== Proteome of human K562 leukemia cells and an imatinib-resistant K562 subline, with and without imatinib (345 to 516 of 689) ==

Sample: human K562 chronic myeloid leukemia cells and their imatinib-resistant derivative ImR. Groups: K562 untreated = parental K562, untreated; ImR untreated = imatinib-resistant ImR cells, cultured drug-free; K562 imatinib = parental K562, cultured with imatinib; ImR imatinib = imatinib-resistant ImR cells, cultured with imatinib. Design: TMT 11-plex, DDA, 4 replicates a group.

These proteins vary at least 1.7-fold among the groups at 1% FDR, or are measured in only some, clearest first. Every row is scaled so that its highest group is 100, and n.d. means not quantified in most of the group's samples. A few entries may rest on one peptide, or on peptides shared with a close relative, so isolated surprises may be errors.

gene_name	protein_id	K562 untreated	ImR untreated	K562 imatinib	ImR imatinib
MRPL41	Q8IXM3	36	100	33	67
EIF4A2	Q14240	42	100	46	85
LYN	P07948	100	51	81	60
YRDC	Q86U90	51	100	39	80
CD69	Q07108	50	73	43	100
PPM1H	Q9ULR3	88	45	100	47
ATXN7L3B	Q96GX2	52	100	43	87
PLXNB2	O15031	79	54	100	63
RAB27B	O00194	51	100	45	94
TANGO2	Q6ICL3	61	54	100	51
FAM210A	Q96ND0	59	100	57	95
CTSH	P09668	96	47	100	48
NDFIP1	Q9BT67	57	100	47	93
TMUB2	Q71RG4	99	61	100	55
TPP1	O14773	83	51	100	63
WDR91	A4D1P6	79	56	100	57
GPD1L	Q8N335	41	100	44	82
FKBP9	O95302	94	49	100	60
ATP1B1	P05026	53	91	55	100
PALM	O75781	77	41	100	45
OPLAH	O14841	83	57	100	60
PLCB2	Q00722	100	48	97	47
ANKDD1A	Q495B1	54	100	43	94
MRPL28	Q13084	38	100	43	70
RARS2	Q5T160	46	100	50	80
MAVS	Q7Z434	87	55	100	63
DESI2	Q9BSY9	50	91	45	100
LPCAT1	Q8NF37	59	100	56	96
ZNF24	P17028	100	49	91	57
PIR	O00625	94	50	100	50
H1-10	Q92522	79	58	100	56
HNMT	P50135	100	52	76	46
GLRX3	O76003	38	100	35	76
HM13	Q8TCT9	61	100	57	92
SAMSN1	Q9NSI8	100	59	81	54
MAT1A	Q00266	47	100	55	84
MRPL48	Q96GC5	45	89	55	100
C4A	P0C0L4	46	100	71	95
DPF2	Q92785	94	66	100	55
GPATCH11	Q8N954	100	57	77	39
SRPK2	P78362	91	56	100	60
TMEM11	P17152	34	100	37	52
SLC2A3	P11169	100	95	53	85
KPNA7	A9QM74	45	61	37	100
TSEN15	Q8WW01	36	75	40	100
ATG12	O94817	52	47	36	100
INPP5D	Q92835	50	40	100	38
ARRDC4	Q8NCT1	44	85	48	100
FBXO6	Q9NRD1	81	47	100	60
FASTKD5	Q7L8L6	55	100	57	93
RAB32	Q13637	49	83	61	100
CYP51A1	Q16850	100	58	75	54
ENDOD1	O94919	53	95	64	100
GAB2	Q9UQC2	100	40	86	44
EIF2S1	P05198	47	100	41	91
MCAT	Q8IVS2	53	98	49	100
PARD3	Q8TEW0	55	98	59	100
H2BC4	P62807	100	55	94	41
RNF113A	O15541	95	56	100	56
PPP4R3B	Q5MIZ7	100	58	91	56
LMNA	P02545	89	55	100	55
DLST	P36957	36	100	47	82
ZNF670	Q9BS34	57	84	48	100
MRPS2	Q9Y399	35	100	33	67
RAB4B	P61018	82	55	100	54
NDUFB3	O43676	52	100	49	86
CAPNS1	P04632	40	100	39	84
PRPS2	P11908	56	87	53	100
THUMPD1	Q9NXG2	100	58	85	47
ALDH2	P05091	79	57	100	59
TIMP1	P01033	67	100	52	99
TSN	Q15631	75	56	100	49
SLC25A12	O75746	88	55	100	63
AKR1C1	Q04828	39	100	41	80
EIF3F	O00303	49	100	44	86
PANK3	Q9H999	45	94	51	100
UTP14A	Q9BVJ6	100	65	82	54
GSN	P06396	89	53	100	58
FAM234A	Q9H0X4	71	57	100	55
MRPL53	Q96EL3	48	100	39	100
FRMD8	Q9BZ67	100	54	90	52
TNFRSF8	P28908	100	41	63	41
LCP2	Q13094	100	57	64	51
STARD10	Q9Y365	78	49	100	51
OAT	P04181	42	100	54	84
TTC19	Q6DKK2	40	77	35	100
CTDSPL2	Q05D32	100	56	85	62
ABCB10	Q9NRK6	55	97	79	100
ASNS	P08243	70	100	56	97
CD55	P08174	61	100	56	91
RALGPS2	Q86X27	51	84	64	100
SLC38A1	Q9H2H9	81	100	53	89
SFXN3	Q9BWM7	49	86	56	100
PTPN6	P29350	100	44	99	51
ABHD14B	Q96IU4	45	100	53	65
GALC	P54803	73	56	100	58
ACE	P12821	53	100	58	99
SLC39A8	Q9C0K1	51	100	58	88
P3H3	Q8IVL6	65	97	49	100
CCNB1	P14635	55	98	39	100
ID1	P41134	100	56	39	45
GLT8D1	Q68CQ7	42	100	58	77
RUVBL2	Q9Y230	56	100	59	88
DIAPH1	O60610	64	100	46	99
GSTM3	P21266	45	100	51	96
NEK3	P51956	100	54	80	45
NDUFA9	Q16795	53	100	55	93
CYRIA	Q9H0Q0	83	53	100	55
HMGCS1	Q01581	83	100	57	95
CD151	P48509	73	100	52	95
TAF15	Q92804	100	61	100	57
L3MBTL3	Q96JM7	52	83	54	100
TUT1	Q9H6E5	71	94	57	100
NDUFA5	Q16718	44	100	49	79
UCK2	Q9BZX2	56	100	46	83
NAB2	Q15742	69	100	51	83
MRPL2	Q5T653	62	91	58	100
PRKACA	P17612	78	57	100	59
SEC11C	Q9BY50	40	100	51	88
WARS2	Q9UGM6	42	100	43	88
UQCRQ	O14949	54	100	74	97
SLC18B1	Q6NT16	53	88	66	100
AQP1	P29972	55	54	100	37
ACADS	P16219	74	55	100	64
DPCD	Q9BVM2	38	100	44	85
ARHGAP12	Q8IWW6	100	56	96	54
ATP5F1D	P30049	54	100	46	79
CA8	P35219	76	64	100	57
PRTFDC1	Q9NRG1	61	100	57	92
PEX14	O75381	100	58	66	49
ADIPOR2	Q86V24	100	52	77	53
HDGFL2	Q7Z4V5	80	60	100	55
DPH6	Q7L8W6	100	56	95	60
RREB1	Q92766	89	57	100	64
COLEC10	Q9Y6Z7	42	100	74	97
APLP2	Q06481	100	57	97	58
MRPL19	P49406	68	100	57	93
EEF1E1	O43324	38	100	43	72
PDIA4	P13667	99	58	100	57
TBRG4	Q969Z0	45	100	47	96
CHID1	Q9BWS9	67	97	53	100
MTX1	Q13505	56	100	69	94
RAB27A	P51159	65	100	55	93
REL	Q04864	85	57	100	63
PPP1R8	Q12972	100	56	90	59
RAB13	P51153	55	100	55	96
S100A6	P06703	38	73	47	100
SCARB1	Q8WTV0	63	100	51	90
WDR6	Q9NNW5	56	92	62	100
TRIM38	O00635	85	55	100	43
GSTK1	Q9Y2Q3	47	100	47	91
WIPF2	Q8TF74	100	43	85	41
SPRY4	Q9C004	61	80	49	100
PPIF	P30405	55	100	60	97
SQSTM1	Q13501	73	100	53	83
ECHS1	P30084	50	100	55	77
PCLAF	Q15004	100	67	43	56
P4HA1	P13674	100	61	87	57
PDE5A	O76074	48	100	54	96
NUS1	Q96E22	63	100	53	90
MED27	Q6P2C8	48	100	45	88
MYO1F	O00160	91	41	100	45
TES	Q9UGI8	100	57	99	60
SH3BGRL3	Q9H299	51	100	43	80
PIWIL4	Q7Z3Z4	43	100	48	95
TUBA1A	Q71U36	65	100	58	82
TUBA3C	P0DPH7	100	50	96	39
UQCR10	Q9UDW1	46	100	66	96
EIF4H	Q15056	100	68	72	45
PROSER2	Q86WR7	70	100	53	79
UMPS	P11172	53	100	51	78
HS1BP3	Q53T59	98	51	100	52